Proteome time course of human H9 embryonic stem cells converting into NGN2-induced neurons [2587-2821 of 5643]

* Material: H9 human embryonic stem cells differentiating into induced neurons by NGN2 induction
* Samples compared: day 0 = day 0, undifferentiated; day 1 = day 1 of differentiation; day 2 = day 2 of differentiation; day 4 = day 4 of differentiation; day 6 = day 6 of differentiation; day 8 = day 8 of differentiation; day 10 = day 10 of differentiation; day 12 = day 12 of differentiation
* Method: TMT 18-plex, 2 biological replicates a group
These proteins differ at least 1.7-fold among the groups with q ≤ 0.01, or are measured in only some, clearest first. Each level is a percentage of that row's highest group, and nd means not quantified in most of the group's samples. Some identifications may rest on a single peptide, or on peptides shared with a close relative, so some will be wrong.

Gene,Protein,day 0,day 1,day 2,day 4,day 6,day 8,day 10,day 12
COL12A1,Collagen alpha-1(XII) chain,100,51,21,30,45,44,37,35
PRPS1,"Isoform of P60891, Ribose-phosphate pyrophosphokinase 1",46,97,100,59,38,42,43,43
UBR2,E3 ubiquitin-protein ligase UBR2,73,100,99,65,57,41,38,45
ZNF496,Zinc finger protein 496,100,46,25,29,29,32,30,28
R3HDM2,R3H domain-containing protein 2,39,47,72,100,87,85,96,99
SLC16A7,Monocarboxylate transporter 2,22,68,95,100,82,62,70,87
EPHX1,Epoxide hydrolase 1,68,77,100,72,55,47,45,37
KIF15,Kinesin-like protein KIF15,83,99,100,67,74,55,49,39
COL6A1,Collagen alpha-1(VI) chain,39,83,100,86,61,69,62,52
LMTK2,Serine/threonine-protein kinase LMTK2,100,64,42,37,33,74,73,56
DLGAP1,Disks large-associated protein 1,100,66,59,59,47,47,34,28
DCTN2,Dynactin subunit 2,40,44,58,61,71,83,97,100
MPZL1,Myelin protein zero-like protein 1,94,80,100,76,63,43,32,29
GTSE1,G2 and S phase-expressed protein 1,98,99,100,52,59,45,43,40
BCCIP,BRCA2 and CDKN1A-interacting protein,100,59,56,53,39,49,51,32
CNNM4,Metal transporter CNNM4,39,70,100,73,72,84,95,100
ZFYVE16,Zinc finger FYVE domain-containing protein 16,36,70,66,84,100,85,80,98
AUH,"Methylglutaconyl-CoA hydratase, mitochondrial",100,44,36,44,54,32,34,39
SLC35F2,Solute carrier family 35 member F2,82,100,61,44,47,41,36,33
PLEKHM2,Pleckstrin homology domain-containing family M member 2,41,40,45,45,49,59,77,100
DKC1,H/ACA ribonucleoprotein complex subunit DKC1,100,41,32,34,36,25,32,38
TMCC1,Transmembrane and coiled-coil domains protein 1,31,46,58,63,68,69,90,100
GSTK1,Glutathione S-transferase kappa 1,35,41,72,79,84,95,100,79
TKT,Transketolase,100,77,56,43,34,52,48,36
DIRAS1,GTP-binding protein Di-Ras1,62,33,42,27,42,47,68,100
NUP50,Nuclear pore complex protein Nup50,100,95,99,72,76,44,41,52
LRRC4B,Leucine-rich repeat-containing protein 4B,54,35,55,62,100,93,97,99
PCDHB14,Protocadherin beta-14,32,47,31,66,78,74,83,100
NDRG2,Protein NDRG2,35,43,79,100,88,65,63,67
ME1,NADP-dependent malic enzyme,35,87,100,82,50,49,42,39
GUCY1B1,Guanylate cyclase soluble subunit beta-1,26,20,31,52,70,59,77,100
QPRT,Nicotinate-nucleotide pyrophosphorylase [carboxylating],36,47,68,91,100,91,89,76
PTP4A1,Protein tyrosine phosphatase type IVA 1,30,36,62,100,99,49,58,82
RANBP17,Ran-binding protein 17,40,50,60,84,100,94,91,95
SNAPC4,snRNA-activating protein complex subunit 4,100,54,36,39,38,38,36,35
GID8,Glucose-induced degradation protein 8 homolog,23,66,67,58,98,100,87,71
RINL,Ras and Rab interactor-like protein,63,73,66,100,60,29,23,33
SLC5A6,Sodium-dependent multivitamin transporter,100,75,56,49,44,34,33,37
SPIRE1,Protein spire homolog 1,36,43,57,72,85,86,76,100
SMS,Spermine synthase,100,67,55,38,36,47,52,47
GDPGP1,GDP-D-glucose phosphorylase 1,41,45,50,82,88,100,98,96
COLGALT1,Procollagen galactosyltransferase 1,36,45,56,55,57,97,100,82
PRKAA2,5'-AMP-activated protein kinase catalytic subunit alpha-2,39,66,81,100,93,85,74,77
MOSPD1,Motile sperm domain-containing protein 1,100,84,72,31,34,69,47,56
MYCBP2,E3 ubiquitin-protein ligase MYCBP2,39,48,63,70,74,80,90,100
TROAP,Tastin,100,71,55,33,39,36,38,35
RPL36,Large ribosomal subunit protein eL36,100,78,64,50,46,41,39,37
CSAD,Cysteine sulfinic acid decarboxylase,34,30,42,91,100,93,92,79
EHMT1,Histone-lysine N-methyltransferase EHMT1,100,59,44,35,36,38,34,37
AZI2,5-azacytidine-induced protein 2,36,80,93,77,82,99,100,96
GPR161,G-protein coupled receptor 161,35,28,29,45,54,96,100,68
TTN,Titin,34,47,40,38,53,97,89,100
CTIF,CBP80/20-dependent translation initiation factor,52,37,41,36,40,83,100,85
ADD2,Beta-adducin,50,40,49,69,73,83,94,100
SORT1,Sortilin,63,82,100,83,56,47,47,40
PDE9A,"High affinity cGMP-specific 3',5'-cyclic phosphodiesterase 9A",100,55,59,36,64,43,27,23
KIF5B,Kinesin-1 heavy chain,39,52,62,68,74,83,89,100
RSRC2,Arginine/serine-rich coiled-coil protein 2,100,47,44,72,78,33,31,40
FBXL7,F-box/LRR-repeat protein 7,23,38,58,70,80,83,95,100
GDAP2,Ganglioside-induced differentiation-associated protein 2,29,39,52,74,77,59,65,100
BBS5,BBSome complex member BBS5,31,34,38,58,81,98,100,91
BCAT1,"Branched-chain-amino-acid aminotransferase, cytosolic",41,58,51,37,52,61,74,100
ENDOG,"Endonuclease G, mitochondrial",100,57,38,33,56,60,55,45
CCDC124,Coiled-coil domain-containing protein 124,100,66,71,73,68,36,46,64
TMEM163,Transmembrane protein 163,100,64,66,39,28,29,53,86
RAVER1,Ribonucleoprotein PTB-binding 1,100,87,88,87,76,49,41,41
PLIN3,Perilipin-3,100,91,83,82,74,65,53,39
GNB4,Guanine nucleotide-binding protein subunit beta-4,35,47,52,69,73,93,98,100
MTHFD1L,"Monofunctional C1-tetrahydrofolate synthase, mitochondrial",100,83,60,44,43,50,46,41
NKIRAS1,NF-kappa-B inhibitor-interacting Ras-like protein 1,40,53,74,67,74,89,100,100
SH3GLB2,Endophilin-B2,40,44,61,60,64,68,88,100
NDST1,Bifunctional heparan sulfate N-deacetylase/N-sulfotransferase 1,39,55,58,50,60,70,93,100
GLS,"Glutaminase kidney isoform, mitochondrial",53,87,100,75,54,48,49,39
SPG21,Maspardin,41,44,55,80,80,94,100,93
TIFA,TRAF-interacting protein with FHA domain-containing protein A,28,84,100,48,51,55,57,50
NIFK,MKI67 FHA domain-interacting nucleolar phosphoprotein,100,66,49,56,47,42,37,39
FN3K,Fructosamine-3-kinase,35,39,53,54,60,82,87,100
RCC1,Regulator of chromosome condensation,100,68,45,36,35,62,54,49
GOLM2,Protein GOLM2,39,62,80,99,100,71,69,68
AATF,Protein AATF,100,53,43,40,35,29,27,32
DDX52,Probable ATP-dependent RNA helicase DDX52,100,64,47,41,42,36,33,37
ARPC1A,Actin-related protein 2/3 complex subunit 1A,36,47,56,61,66,88,100,96
ENO3,Beta-enolase,20,29,78,86,94,100,88,81
PIK3C2B,Phosphatidylinositol 4-phosphate 3-kinase C2 domain-containing subunit beta,41,42,67,100,89,78,85,88
NCCRP1,F-box only protein 50,59,100,89,54,42,39,29,35
GNAI3,Guanine nucleotide-binding protein G(i) subunit alpha-3,40,47,49,54,55,100,97,82
RAB32,Ras-related protein Rab-32,43,44,40,55,78,99,99,100
MGA,MAX gene-associated protein,100,73,55,49,45,42,38,38
CACHD1,VWFA and cache domain-containing protein 1,70,61,57,100,94,71,53,38
FUCA2,Plasma alpha-L-fucosidase,36,53,66,94,100,82,85,93
LTBP4,Latent-transforming growth factor beta-binding protein 4,34,39,38,39,69,92,84,100
RIDA,2-iminobutanoate/2-iminopropanoate deaminase,100,91,86,79,62,53,44,36
NAF1,H/ACA ribonucleoprotein complex non-core subunit NAF1,100,45,32,33,27,28,25,26
CMTM6,CKLF-like MARVEL transmembrane domain-containing protein 6,31,72,92,100,93,61,63,61
KCT2,Keratinocyte-associated transmembrane protein 2,100,89,72,37,35,38,37,39
ZWINT,Outer kinetochore KNL1 complex subunit ZWINT,73,100,90,59,59,40,41,41
RPL27,Large ribosomal subunit protein eL27,100,77,59,47,41,51,45,38
TBCEL,Tubulin-specific chaperone cofactor E-like protein,32,41,57,87,79,84,84,100
DOCK7,Dedicator of cytokinesis protein 7,41,50,61,72,84,91,100,100
KIF21B,Kinesin-like protein KIF21B,57,84,100,44,46,38,47,51
SCG5,Neuroendocrine protein 7B2,62,33,23,28,41,79,100,98
LDLRAP1,Low density lipoprotein receptor adapter protein 1,66,85,100,63,51,37,37,34
ULK2,Serine/threonine-protein kinase ULK2,31,38,51,59,75,82,100,100
WASF1,Actin-binding protein WASF1,34,55,66,65,81,86,90,100
CAMKK2,Calcium/calmodulin-dependent protein kinase kinase 2,60,41,46,52,67,91,97,100
DAPK3,Death-associated protein kinase 3,100,96,84,64,55,48,41,37
SHF,SH2 domain-containing adapter protein F,33,88,74,64,68,87,93,100
EIF3M,Eukaryotic translation initiation factor 3 subunit M,100,63,57,52,42,39,39,42
PPHLN1,Periphilin-1,100,57,55,51,47,41,36,36
PUDP,Pseudouridine-5'-phosphatase,48,41,53,65,73,88,100,89
PDE6D,"Retinal rod rhodopsin-sensitive cGMP 3',5'-cyclic phosphodiesterase subunit delta",39,48,65,80,81,93,95,100
PTPRA,Receptor-type tyrosine-protein phosphatase alpha,37,51,75,100,97,79,60,61
SNX10,Sorting nexin-10,100,79,64,46,42,58,49,36
DYNC1LI1,Cytoplasmic dynein 1 light intermediate chain 1,40,49,49,52,64,73,82,100
EMG1,Ribosomal RNA small subunit methyltransferase NEP1,100,69,48,41,36,29,26,29
ZBTB5,Zinc finger and BTB domain-containing protein 5,34,27,36,81,100,88,91,96
CHPF,Chondroitin sulfate synthase 2,100,70,54,40,41,47,49,43
SORBS3,Vinexin,90,100,79,65,62,58,43,37
RPS23,Small ribosomal subunit protein uS12,100,86,70,56,50,48,44,41
RRP1B,Ribosomal RNA processing protein 1 homolog B,100,69,75,67,61,38,38,46
TACC1,Transforming acidic coiled-coil-containing protein 1,60,93,100,50,49,47,40,39
THEMIS2,Protein THEMIS2,100,87,66,42,33,32,32,35
ATP6V1H,V-type proton ATPase subunit H,39,45,58,76,65,93,100,95
ITGB4,Integrin beta-4,100,85,59,40,29,47,52,48
KIAA1549L,UPF0606 protein KIAA1549L,67,27,26,39,90,75,84,100
CDC42EP4,Cdc42 effector protein 4,35,51,73,76,92,83,86,100
BCAR1,Breast cancer anti-estrogen resistance protein 1,100,55,58,38,45,56,60,59
SERINC1,Serine incorporator 1,29,57,57,61,72,68,82,100
TIPRL,TIP41-like protein,42,46,51,64,71,99,100,97
HLCS,Biotin--protein ligase,40,56,76,87,92,100,94,84
ALPP,"Alkaline phosphatase, placental type",25,64,100,68,49,31,33,26
PRDX4,Peroxiredoxin-4,34,79,100,92,88,44,41,100
ZDHHC20,Palmitoyltransferase ZDHHC20,100,77,53,38,41,36,38,35
SLC25A40,Mitochondrial glutathione transporter SLC25A40,41,44,58,74,100,88,98,98
MMP14,Matrix metalloproteinase-14,100,46,36,41,41,45,43,36
PDXK,Pyridoxal kinase,46,38,39,42,49,63,81,100
CKAP4,Cytoskeleton-associated protein 4,42,45,50,62,89,92,97,100
APAF1,Apoptotic protease-activating factor 1,45,43,55,86,95,98,100,99
UNC13B,Protein unc-13 homolog B,40,38,38,51,60,81,100,91
MPP2,MAGUK p55 subfamily member 2,44,40,58,66,67,74,88,100
PRPS2,Ribose-phosphate pyrophosphokinase 2,76,100,96,60,40,44,42,37
UFM1,Ubiquitin-fold modifier 1,44,42,47,67,70,88,100,98
ABCB10,"ATP-binding cassette sub-family B member 10, mitochondrial",40,67,96,100,98,92,85,71
STEAP2,Metalloreductase STEAP2,100,78,63,58,43,38,31,32
AIP,AH receptor-interacting protein,36,55,71,77,82,97,100,100
TRIM68,E3 ubiquitin-protein ligase TRIM68,30,49,58,71,74,100,96,77
CHORDC1,Cysteine and histidine-rich domain-containing protein 1,84,100,82,50,40,51,49,43
NCL,Nucleolin,100,65,51,45,39,49,51,37
ORMDL1,ORM1-like protein 1,100,70,62,40,40,82,77,75
PTEN,"Phosphatidylinositol 3,4,5-trisphosphate 3-phosphatase and dual-specificity protein phosphatase PTEN",35,44,54,77,83,67,66,100
LINC00526,Putative uncharacterized protein encoded by LINC00526,34,43,61,65,76,94,100,96
NUP42,Nucleoporin NUP42,100,61,50,46,44,43,39,39
MT-ND4,NADH-ubiquinone oxidoreductase chain 4,28,39,44,48,56,68,82,100
XYLB,Xylulose kinase,43,40,46,65,85,100,97,98
PCDHGB4,Protocadherin gamma-B4,28,27,23,47,56,66,97,100
ST7,Suppressor of tumorigenicity 7 protein,37,39,50,50,70,88,97,100
ETF1,Eukaryotic peptide chain release factor subunit 1,71,100,81,68,64,35,32,51
GEMIN7,Gem-associated protein 7,100,62,62,54,45,27,30,35
PRRC2C,Protein PRRC2C,100,76,61,50,47,43,42,38
BET1L,BET1-like protein,74,100,71,66,67,64,39,30
ATP2B1,Plasma membrane calcium-transporting ATPase 1,41,48,62,84,87,77,82,100
PCDHGC3,Protocadherin gamma-C3,38,55,67,99,100,93,89,91
NUS1,Dehydrodolichyl diphosphate synthase complex subunit NUS1,100,70,45,36,32,28,29,25
SHC1,SHC-transforming protein 1,100,79,60,57,48,48,44,41
GNL2,Nucleolar GTP-binding protein 2,100,89,62,58,54,45,42,41
EIF3A,Eukaryotic translation initiation factor 3 subunit A,100,59,52,46,41,37,53,40
MAPK8,Mitogen-activated protein kinase 8,42,49,54,49,64,85,97,100
COLGALT2,Procollagen galactosyltransferase 2,38,55,90,100,92,88,66,54
SHMT1,"Serine hydroxymethyltransferase, cytosolic",64,71,100,87,72,63,52,39
SLC7A5,Large neutral amino acids transporter small subunit 1,85,100,56,40,43,34,35,48
IGF1R,Insulin-like growth factor 1 receptor,68,42,43,74,100,84,83,97
STX6,Syntaxin-6,100,53,45,43,40,47,49,48
SPTY2D1,Protein SPT2 homolog,92,100,88,73,58,46,38,40
THAP4,Peroxynitrite isomerase THAP4,100,62,48,50,46,41,41,39
SHQ1,Protein SHQ1 homolog,100,98,76,57,51,50,45,42
CSGALNACT2,Chondroitin sulfate N-acetylgalactosaminyltransferase 2,32,87,100,74,73,76,66,69
MEA1,Male-enhanced antigen 1,18,100,53,49,78,54,57,63
NFXL1,NF-X1-type zinc finger protein NFXL1,100,92,73,44,38,36,38,39
EEF1A2,Elongation factor 1-alpha 2,75,62,50,41,49,91,100,70
TM9SF2,Transmembrane 9 superfamily member 2,100,96,81,52,46,42,54,47
LRP12,Low-density lipoprotein receptor-related protein 12,38,69,70,72,88,95,100,99
RGS16,Regulator of G-protein signaling 16,30,100,67,59,58,53,46,38
MCEE,"Methylmalonyl-CoA epimerase, mitochondrial",49,40,67,89,100,84,92,92
FRMD6,FERM domain-containing protein 6,35,63,97,100,89,65,80,75
PLXNB1,Plexin-B1,100,69,47,40,62,71,80,80
LRRC41,Leucine-rich repeat-containing protein 41,100,87,89,74,63,44,39,40
WASF3,Actin-binding protein WASF3,37,40,45,56,78,82,96,100
STRBP,Spermatid perinuclear RNA-binding protein,100,82,65,51,48,44,39,41
ALMS1,Centrosome-associated protein ALMS1,100,68,41,46,47,47,45,44
CDK16,Cyclin-dependent kinase 16,42,42,49,63,69,85,95,100
RETSAT,"All-trans-retinol 13,14-reductase",40,62,100,89,56,66,72,63
PALD1,Paladin,100,79,84,58,65,63,52,40
DECR1,"2,4-dienoyl-CoA reductase [(3E)-enoyl-CoA-producing], mitochondrial",36,45,50,70,75,91,99,100
PNISR,Arginine/serine-rich protein PNISR,100,40,31,32,36,29,33,31
MAP9,Microtubule-associated protein 9,100,81,53,58,51,41,31,30
GGA3,ADP-ribosylation factor-binding protein GGA3,50,87,100,78,64,40,32,44
UAP1,UDP-N-acetylhexosamine pyrophosphorylase,37,72,100,88,86,80,69,59
STK17B,Serine/threonine-protein kinase 17B,68,83,100,60,56,50,51,37
SRRM1,Serine/arginine repetitive matrix protein 1,100,43,36,35,41,27,36,37
CCDC88C,Protein Daple,100,52,37,38,50,52,48,54
TOM1,Target of Myb1 membrane trafficking protein,42,48,64,83,79,98,100,97
TNS1,Tensin-1,35,64,100,87,71,54,52,39
SRFBP1,Serum response factor-binding protein 1,100,72,48,40,38,36,37,35
BORCS5,BLOC-1-related complex subunit 5,42,43,57,86,88,92,100,94
MPC2,Mitochondrial pyruvate carrier 2,39,56,77,88,94,93,100,95
TRIM62,E3 ubiquitin-protein ligase TRIM62,27,45,52,44,48,69,100,97
PCDH17,Protocadherin-17,27,34,33,30,59,67,100,98
BPTF,Nucleosome-remodeling factor subunit BPTF,100,68,46,40,38,38,36,39
CYRIA,CYFIP-related Rac1 interactor A,41,64,83,77,87,100,100,92
OSCP1,Protein OSCP1,34,39,45,79,86,86,77,100
PCGF6,Polycomb group RING finger protein 6,100,93,65,54,54,44,43,42
NSA2,Ribosome biogenesis protein NSA2 homolog,100,78,48,46,43,39,34,37
RFK,Riboflavin kinase,32,100,83,82,77,37,31,81
KIFAP3,Kinesin-associated protein 3,39,48,57,67,65,89,100,89
C9orf40,Uncharacterized protein C9orf40,28,74,100,72,77,67,67,66
PBX3,Pre-B-cell leukemia transcription factor 3,67,45,41,62,72,100,98,91
FASTKD1,"FAST kinase domain-containing protein 1, mitochondrial",100,83,77,82,69,54,46,41
NMI,N-myc-interactor,100,82,64,47,26,31,28,22
OGFOD2,2-oxoglutarate and iron-dependent oxygenase domain-containing protein 2,100,75,69,64,54,47,39,36
ACADS,"Short-chain specific acyl-CoA dehydrogenase, mitochondrial",41,47,78,98,92,96,100,87
PTPN3,Tyrosine-protein phosphatase non-receptor type 3,38,50,45,100,84,53,61,55
GBE1,"1,4-alpha-glucan-branching enzyme",38,57,62,91,86,96,100,93
BIRC5,Baculoviral IAP repeat-containing protein 5,100,91,87,37,48,42,41,38
SLC15A4,Solute carrier family 15 member 4,100,91,68,54,51,42,37,40
PLCL2,Inactive phospholipase C-like protein 2,38,47,59,85,70,64,74,100
TMEM192,Transmembrane protein 192,43,49,54,83,86,98,100,95
TASOR2,Protein TASOR 2,100,62,58,66,60,41,40,46
WDR72,WD repeat-containing protein 72,29,37,55,100,52,67,57,54
JUN,Transcription factor Jun,42,23,34,38,42,55,81,100
KIF1A,Kinesin-like protein KIF1A,97,100,85,41,55,72,80,81
ZSCAN20,Zinc finger and SCAN domain-containing protein 20,30,56,73,100,86,79,77,76
ACO2,"Aconitate hydratase, mitochondrial",41,48,57,76,84,73,74,100
ZCCHC7,Zinc finger CCHC domain-containing protein 7,100,57,56,52,37,36,29,25
EEF1G,Elongation factor 1-gamma,100,83,61,53,58,39,48,54
USP47,Ubiquitin carboxyl-terminal hydrolase 47,39,61,75,91,96,92,99,100